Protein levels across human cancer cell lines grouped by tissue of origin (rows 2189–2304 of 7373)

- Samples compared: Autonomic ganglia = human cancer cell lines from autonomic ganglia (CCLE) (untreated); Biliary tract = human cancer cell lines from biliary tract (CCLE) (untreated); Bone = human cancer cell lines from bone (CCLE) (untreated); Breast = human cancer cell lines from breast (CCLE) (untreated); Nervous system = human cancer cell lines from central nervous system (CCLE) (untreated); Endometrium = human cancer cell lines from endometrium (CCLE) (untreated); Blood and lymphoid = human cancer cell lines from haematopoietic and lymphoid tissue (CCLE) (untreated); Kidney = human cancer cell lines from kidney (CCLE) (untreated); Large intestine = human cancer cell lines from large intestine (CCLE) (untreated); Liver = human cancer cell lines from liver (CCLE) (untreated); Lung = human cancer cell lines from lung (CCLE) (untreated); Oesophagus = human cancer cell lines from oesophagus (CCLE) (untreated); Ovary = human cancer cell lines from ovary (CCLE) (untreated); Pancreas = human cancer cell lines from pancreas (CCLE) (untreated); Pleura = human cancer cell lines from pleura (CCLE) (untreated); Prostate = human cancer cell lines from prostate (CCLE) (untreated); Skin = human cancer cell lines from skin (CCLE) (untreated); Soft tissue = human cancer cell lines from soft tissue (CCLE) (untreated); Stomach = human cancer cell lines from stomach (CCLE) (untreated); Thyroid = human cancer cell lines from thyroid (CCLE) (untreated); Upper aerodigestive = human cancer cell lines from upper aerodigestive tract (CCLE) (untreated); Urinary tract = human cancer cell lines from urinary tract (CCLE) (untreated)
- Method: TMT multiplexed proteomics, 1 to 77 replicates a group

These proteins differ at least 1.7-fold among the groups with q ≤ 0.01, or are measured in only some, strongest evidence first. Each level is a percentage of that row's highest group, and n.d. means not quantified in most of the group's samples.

symbol	protein	Autonomic ganglia	Biliary tract	Bone	Breast	Nervous system	Endometrium	Blood and lymphoid	Kidney	Large intestine	Liver	Lung	Oesophagus	Ovary	Pancreas	Pleura	Prostate	Skin	Soft tissue	Stomach	Thyroid	Upper aerodigestive	Urinary tract
PLBD2	Putative phospholipase B-like 2	62	100	41	42	62	48	16	30	34	42	35	26	33	32	76	61	48	53	32	34	30	38
KHDC4	KH homology domain-containing protein 4	59	43	43	51	43	52	100	46	53	53	61	52	57	52	44	51	54	52	60	36	37	61
XPR1	Solute carrier family 53 member 1	n.d.	100	34	40	50	55	32	57	33	56	50	69	75	40	24	37	46	52	28	45	89	51
ARL1	ADP-ribosylation factor-like protein 1	48	60	45	80	79	58	38	88	65	57	65	62	66	66	100	68	62	63	63	88	66	60
PTBP2	Polypyrimidine tract-binding protein 2	24	12	100	24	18	34	17	17	15	32	27	19	43	17	22	34	20	84	23	20	22	21
METAP1	Methionine aminopeptidase 1	100	46	71	54	37	77	99	67	66	56	61	69	63	54	53	60	50	64	58	50	50	67
CUTA	Protein CutA	66	47	49	53	49	43	100	61	54	51	52	35	49	52	32	53	58	44	44	53	21	48
ZNF787	Zinc finger protein 787	74	49	31	51	34	42	100	49	50	55	51	38	59	47	37	53	49	54	64	55	46	41
SMAP1	Stromal membrane-associated protein 1	40	29	30	41	39	20	71	46	38	31	38	28	34	26	43	32	36	41	40	100	21	41
DDX3Y	ATP-dependent RNA helicase DDX3Y	5	94	12	7	21	5	38	10	8	18	7	11	6	7	26	100	14	6	9	4	10	8
SDF4	45 kDa calcium-binding protein	98	99	69	50	72	86	27	58	58	61	57	83	53	82	41	100	65	66	60	37	84	51
ABCC4	ATP-binding cassette sub-family C member 4	22	100	20	17	31	33	17	72	29	33	26	29	25	21	28	32	24	18	25	22	22	23
PLPP1	Phospholipid phosphatase 1	28	n.d.	24	27	67	26	15	39	28	26	33	30	22	48	46	100	34	34	22	34	43	65
RNF181	E3 ubiquitin-protein ligase RNF181	43	38	37	44	48	36	100	49	43	39	44	37	41	38	56	29	52	36	44	43	32	69
C1S	Complement C1s subcomponent	n.d.	100	9	n.d.	n.d.	7	n.d.	38	n.d.	13	13	9	13	12	48	n.d.	n.d.	n.d.	8	8	48	10
MTA3	Metastasis-associated protein MTA3	45	100	80	76	60	77	33	41	51	55	57	71	66	57	60	55	55	58	64	55	65	61
ATG3	Ubiquitin-like-conjugating enzyme ATG3	38	32	58	51	41	42	100	51	55	37	50	39	37	38	56	55	68	46	58	58	37	45
PIKFYVE	1-phosphatidylinositol 3-phosphate 5-kinase	59	73	47	55	72	59	100	72	67	80	71	50	59	65	77	50	97	74	68	67	56	60
WWP1	NEDD4-like E3 ubiquitin-protein ligase WWP1	19	17	21	26	23	24	18	28	23	25	23	32	27	23	29	31	22	19	22	100	23	23
RHOJ	Rho-related GTP-binding protein RhoJ	56	50	51	64	67	54	100	64	59	53	57	52	58	65	63	43	57	48	62	65	73	58
ALG2	Alpha-1,3/1,6-mannosyltransferase ALG2	27	30	28	42	58	40	24	47	46	51	43	37	39	46	49	35	35	53	42	100	65	48
HMBOX1	Homeobox-containing protein 1	59	28	100	25	26	52	41	15	31	29	28	32	29	25	22	50	36	34	32	14	29	36
CCNYL1	Cyclin-Y-like protein 1	n.d.	n.d.	41	45	49	67	27	75	41	65	51	65	58	52	35	46	43	54	44	67	100	57
ATP2C1	Calcium-transporting ATPase type 2C member 1	33	90	48	52	66	46	29	61	49	46	50	50	60	62	59	57	51	42	56	100	84	53
TM9SF2	Transmembrane 9 superfamily member 2	45	77	57	83	100	60	31	66	63	71	58	57	66	72	69	57	64	65	83	89	79	64
ATP6V1G1	V-type proton ATPase subunit G 1	91	n.d.	59	55	59	46	89	48	54	46	54	47	44	47	46	60	100	40	63	40	55	47
PTGES3	Prostaglandin E synthase 3	53	41	43	55	43	58	100	74	72	61	65	65	60	60	64	61	59	50	68	33	55	69
SPNS1	Protein spinster homolog 1	72	100	51	57	67	51	31	71	41	56	56	53	67	57	60	46	62	71	52	80	67	49
GPC4	Glypican-4	5	100	70	13	34	18	8	29	18	14	11	26	33	9	12	18	12	9	16	11	14	33
LUC7L2	Putative RNA-binding protein Luc7-like 2	48	55	57	69	54	71	100	61	75	60	68	64	69	57	42	74	69	52	64	38	50	64
NME4	Nucleoside diphosphate kinase	41	33	100	22	16	15	18	13	15	32	24	14	20	19	39	14	25	57	14	11	20	18
ALDH5A1	Succinate-semialdehyde dehydrogenase, mitochondrial	11	100	15	21	10	13	20	10	18	22	18	18	21	16	12	22	9	11	20	8	11	13
USH1C	Harmonin	13	n.d.	n.d.	n.d.	n.d.	n.d.	n.d.	n.d.	100	n.d.	n.d.	n.d.	n.d.	n.d.	14	n.d.	n.d.	n.d.	n.d.	n.d.	n.d.	n.d.
MIS18BP1	Mis18-binding protein 1	54	n.d.	87	53	32	46	100	36	47	58	60	74	51	70	32	49	45	43	58	37	62	65
MKRN2	E3 ubiquitin-protein ligase makorin-2	50	56	70	63	75	64	97	50	66	58	56	54	56	48	100	59	73	64	59	80	37	64
PGAM5	Serine/threonine-protein phosphatase PGAM5, mitochondrial	100	63	61	42	38	68	33	47	50	54	53	46	45	49	52	51	36	46	40	32	52	44
RPS6KA5	Ribosomal protein S6 kinase alpha-5	23	n.d.	31	59	49	36	70	67	78	43	55	44	43	64	57	83	100	31	70	84	58	71
UBE2I	SUMO-conjugating enzyme UBC9	70	42	50	49	37	46	100	53	55	55	52	43	48	46	45	53	48	42	49	53	46	51
GAP43	Neuromodulin	60	36	48	13	100	14	13	17	17	19	15	20	17	15	17	12	20	9	10	6	7	16
NEFM	Neurofilament medium polypeptide	100	n.d.	30	9	13	12	10	11	7	9	11	7	14	12	7	6	13	10	8	9	8	9
CRYL1	Lambda-crystallin homolog	22	37	24	30	35	32	33	62	100	28	30	23	28	40	26	62	58	32	63	36	22	36
MYCBP2	E3 ubiquitin-protein ligase MYCBP2	51	73	47	52	52	36	100	53	58	52	50	57	54	51	46	54	59	45	67	56	64	55
TNFRSF10A	Tumor necrosis factor receptor superfamily member 10A	15	51	42	33	20	96	36	100	50	44	67	53	57	80	63	77	20	16	47	41	41	56
CANT1	Soluble calcium-activated nucleotidase 1	100	77	62	82	61	49	32	49	64	48	46	48	45	65	52	99	39	45	78	42	63	44
MBD2	Methyl-CpG-binding domain protein 2	61	36	54	66	46	54	100	48	58	41	56	78	54	44	38	56	51	40	65	51	85	61
HLA-DPB1	HLA class II histocompatibility antigen, DP beta 1 chain	12	33	8	n.d.	19	14	100	n.d.	n.d.	17	n.d.	16	n.d.	17	18	13	n.d.	8	10	9	n.d.	13
RPE	Ribulose-phosphate 3-epimerase	37	34	51	54	34	40	100	51	63	49	49	38	40	48	45	38	61	50	57	44	35	51
TNFRSF10D	Tumor necrosis factor receptor superfamily member 10D	n.d.	n.d.	46	n.d.	7	73	27	67	53	63	51	75	40	84	30	100	n.d.	3	88	76	54	50
FBP1	Fructose-1,6-bisphosphatase 1	n.d.	54	n.d.	100	24	27	35	n.d.	72	33	33	24	30	63	n.d.	74	26	21	38	17	36	34
AFTPH	Aftiphilin	49	50	56	65	44	56	100	68	81	58	59	60	51	69	68	72	55	35	79	52	53	55
ARFGEF3	Brefeldin A-inhibited guanine nucleotide-exchange protein 3	14	n.d.	21	54	30	31	18	35	44	33	26	44	28	29	31	100	20	42	50	48	24	31
GLG1	Golgi apparatus protein 1	62	57	100	47	80	51	27	47	43	58	46	38	51	47	37	47	37	66	43	97	54	45
KDSR	3-ketodihydrosphingosine reductase	33	57	100	32	54	31	26	39	35	29	40	34	33	40	45	33	44	38	47	70	55	43
SMARCA1	SWI/SNF-related matrix-associated actin-dependent regulator of chromatin subfamily A member 1	48	41	70	42	86	50	34	45	42	70	61	52	70	61	57	56	49	100	42	67	63	66
S100PBP	S100P-binding protein	39	32	97	56	41	61	100	44	45	59	64	65	45	47	30	44	51	71	34	16	59	57
GNAO1	Guanine nucleotide-binding protein G(o) subunit alpha	55	19	20	24	100	14	14	12	15	18	22	39	17	17	30	20	86	24	11	26	27	28
FSD1L	FSD1-like protein	23	28	15	28	20	28	100	n.d.	53	28	36	24	22	23	16	59	n.d.	14	41	16	23	20
NQO1	NAD(P)H dehydrogenase [quinone] 1	16	35	18	60	64	29	21	88	83	25	68	39	55	76	51	26	100	75	52	25	36	81
ATP2B4	Plasma membrane calcium-transporting ATPase 4	32	46	22	64	100	30	30	53	22	43	34	35	47	42	53	41	53	25	27	80	52	71
COBLL1	Cordon-bleu protein-like 1	52	40	25	48	39	43	17	80	45	54	32	90	62	47	70	100	37	16	52	47	80	26
LSM3	U6 snRNA-associated Sm-like protein LSm3	61	44	69	58	41	66	100	51	67	51	61	69	63	61	43	70	51	54	61	35	62	63
MAP2K7	Dual specificity mitogen-activated protein kinase kinase 7	46	n.d.	43	61	35	51	100	68	58	59	51	53	48	44	47	65	40	54	50	49	34	56
MAPK14	Mitogen-activated protein kinase 14	34	50	33	65	45	41	100	74	59	55	45	35	44	37	77	43	50	44	48	56	32	48
CARD11	Caspase recruitment domain-containing protein 11	3	n.d.	19	18	21	11	42	100	19	16	17	15	28	41	33	9	13	10	32	11	20	64
THTPA	Thiamine-triphosphatase	68	24	33	51	39	41	100	36	54	44	50	38	44	44	33	83	57	45	48	35	34	46
IGSF8	Immunoglobulin superfamily member 8	42	46	48	45	91	58	40	45	38	39	39	39	53	42	27	44	100	32	44	42	54	37
ZNG1A	Zinc-regulated GTPase metalloprotein activator 1A	56	28	64	66	48	63	100	66	66	56	52	51	48	42	69	72	42	69	65	58	45	62
PIH1D1	PIH1 domain-containing protein 1	35	38	63	53	45	52	100	53	60	59	56	55	52	51	41	53	57	50	63	45	42	48
AKR7A3	Aldo-keto reductase family 7 member A3	n.d.	n.d.	14	13	n.d.	n.d.	19	10	65	13	12	11	11	13	19	16	14	8	100	16	12	9
SLC43A2	Large neutral amino acids transporter small subunit 4	n.d.	79	n.d.	100	n.d.	59	n.d.	n.d.	62	n.d.	50	62	n.d.	48	n.d.	n.d.	n.d.	n.d.	73	9	46	37
BICD1	Protein bicaudal D homolog 1	54	41	47	39	78	64	36	100	38	48	51	57	50	49	70	59	58	54	43	66	62	64
RASA3	Ras GTPase-activating protein 3	19	20	38	27	54	35	35	55	30	29	30	23	26	39	100	13	52	49	44	77	25	34
CIAO3	Cytosolic iron-sulfur assembly component 3	48	33	55	55	51	51	100	57	58	54	50	46	46	44	60	52	56	57	53	53	45	58
HSPG2	Basement membrane-specific heparan sulfate proteoglycan core protein	29	49	82	40	100	59	25	59	37	87	38	43	90	60	100	83	62	93	63	84	66	44
PROCR	Endothelial protein C receptor	45	93	53	26	58	35	17	100	55	46	51	51	33	53	39	64	40	47	41	42	58	73
NMES1	Normal mucosa of esophagus-specific gene 1 protein	10	100	8	11	8	5	8	70	19	9	30	15	9	91	7	12	9	11	10	12	35	15
TXN	Thioredoxin	46	24	33	49	43	35	100	66	72	43	52	51	35	42	70	45	46	39	53	62	44	43
OBI1	ORC ubiquitin ligase 1	70	46	89	49	58	50	100	51	61	43	47	77	62	48	51	40	65	70	62	26	66	82
SLC39A7	Zinc transporter SLC39A7	n.d.	52	77	57	100	55	21	53	32	56	50	28	58	46	33	50	55	75	48	68	70	60
LOXL1	Lysyl oxidase homolog 1	24	8	60	n.d.	100	14	10	n.d.	n.d.	17	n.d.	n.d.	15	n.d.	35	n.d.	n.d.	43	n.d.	n.d.	n.d.	n.d.
LRRC47	Leucine-rich repeat-containing protein 47	42	34	66	60	49	48	100	56	66	49	58	50	51	45	49	69	61	55	66	50	44	41
BDH1	D-beta-hydroxybutyrate dehydrogenase, mitochondrial	30	32	82	65	32	66	54	22	100	30	46	77	51	64	32	87	51	27	89	39	53	32
UBAP2L	Ubiquitin-associated protein 2-like	66	36	46	49	43	46	100	50	55	44	48	43	48	44	42	51	55	46	54	27	38	41
TMCC3	Transmembrane and coiled-coil domain protein 3	n.d.	7	10	24	23	18	18	25	22	31	25	33	50	40	44	26	18	30	28	100	48	61
AP1S3	AP-1 complex subunit sigma-3	n.d.	n.d.	18	30	25	27	n.d.	34	35	25	26	31	23	38	100	21	22	34	27	n.d.	29	23
TM9SF3	Transmembrane 9 superfamily member 3	69	100	53	64	75	59	34	79	74	72	64	57	71	77	68	66	52	67	90	61	96	57
UBE2D4	Ubiquitin-conjugating enzyme E2 D4	78	30	52	61	41	52	100	60	64	55	56	48	43	54	59	65	54	53	70	43	45	51
MARCHF5	E3 ubiquitin-protein ligase MARCHF5	49	100	65	57	74	55	39	55	48	60	56	53	76	59	60	69	51	65	54	69	73	58
SP3	Transcription factor Sp3	73	47	80	58	39	59	100	41	58	54	59	60	55	60	33	58	49	61	54	28	69	61
VASP	Vasodilator-stimulated phosphoprotein	49	54	41	59	47	36	100	89	74	57	49	45	47	65	44	41	48	53	62	93	50	69
FSCN1	Fascin	100	17	26	8	27	16	12	56	10	15	23	21	14	21	25	6	11	38	16	55	31	15
EIF4H	Eukaryotic translation initiation factor 4H	44	27	46	44	40	44	100	56	49	42	47	50	31	44	36	50	54	44	55	30	37	42
WDFY1	WD repeat and FYVE domain-containing protein 1	44	82	48	37	67	40	31	69	49	59	44	43	50	58	100	33	94	76	46	90	61	51
CLN3	Battenin	57	100	31	48	58	26	18	51	28	46	39	23	33	43	35	29	42	29	29	44	22	29
GLS	Glutaminase kidney isoform, mitochondrial	35	66	33	24	41	56	25	100	30	39	33	31	45	31	44	38	41	25	29	38	28	28
CKS2	Cyclin-dependent kinases regulatory subunit 2	57	30	46	54	32	46	100	47	50	51	43	52	38	34	22	39	57	47	39	36	36	45
CLIC3	Chloride intracellular channel protein 3	n.d.	15	19	100	19	19	19	23	54	31	25	28	48	48	21	27	18	25	61	37	37	21
LIG1	DNA ligase 1	37	89	67	67	41	58	100	61	67	53	55	74	62	50	38	43	55	62	54	52	40	68
ZDHHC20	Palmitoyltransferase ZDHHC20	35	53	52	57	76	55	30	52	87	59	56	55	68	78	100	87	72	76	85	49	68	60
GATAD2B	Transcriptional repressor p66-beta	85	50	100	64	39	65	94	41	48	56	55	74	64	47	29	75	55	55	56	31	74	61
ATP1B3	Sodium/potassium-transporting ATPase subunit beta-3	54	27	72	53	80	58	51	37	57	48	53	100	74	48	53	36	90	53	52	74	94	77
FKBP1A	FK506 binding protein12	50	33	31	51	49	39	100	51	46	51	44	41	38	46	54	58	83	40	52	88	38	47
PDXK	Pyridoxal kinase	28	58	27	58	42	45	44	100	67	37	42	36	41	45	66	61	41	25	56	64	34	49
PPP1R18	Phostensin	61	39	44	59	92	44	88	85	33	45	51	42	53	78	44	20	76	64	46	76	86	100
MAFF	Transcription factor MafF	81	n.d.	23	41	41	42	37	35	54	50	60	68	43	79	74	42	80	29	64	72	70	100
IL1RN	Interleukin-1 receptor antagonist protein	41	n.d.	10	27	14	13	17	11	48	n.d.	12	17	12	19	12	13	11	10	100	11	75	17
ORMDL2	ORM1-like protein 2	68	57	46	74	62	50	30	57	62	72	53	68	78	58	56	50	41	53	73	100	97	76
RAB2B	Ras-related protein Rab-2B	49	76	82	61	74	61	37	67	50	61	57	53	65	59	70	50	51	58	56	100	70	61
OAS3	2'-5'-oligoadenylate synthase 3	39	33	23	48	73	32	22	70	46	42	38	49	42	58	72	37	41	27	51	44	100	68
JCAD	Junctional cadherin 5-associated protein	15	67	31	13	13	19	9	100	9	19	18	21	20	29	29	11	11	26	17	12	18	19
CTU1	Cytoplasmic tRNA 2-thiolation protein 1	76	42	40	53	42	33	92	52	63	49	56	41	37	40	74	28	57	49	43	100	40	48
RGS10	Regulator of G-protein signaling 10	32	37	37	38	22	52	100	29	31	22	38	38	47	30	52	42	49	46	41	54	36	33
PGM2	Phosphopentomutase	23	23	19	38	25	27	47	36	44	33	32	23	25	26	100	27	39	23	36	60	22	30
RNF14	E3 ubiquitin-protein ligase RNF14	68	49	36	65	54	54	56	88	50	47	47	29	50	55	100	72	89	45	54	64	32	47
ABCD3	ATP-binding cassette sub-family D member 3	35	100	52	67	80	67	30	61	66	88	57	45	57	64	50	56	46	57	71	62	56	61
PLP2	Proteolipid protein 2	n.d.	n.d.	26	60	80	n.d.	26	73	56	42	50	61	53	79	42	14	50	36	69	96	100	52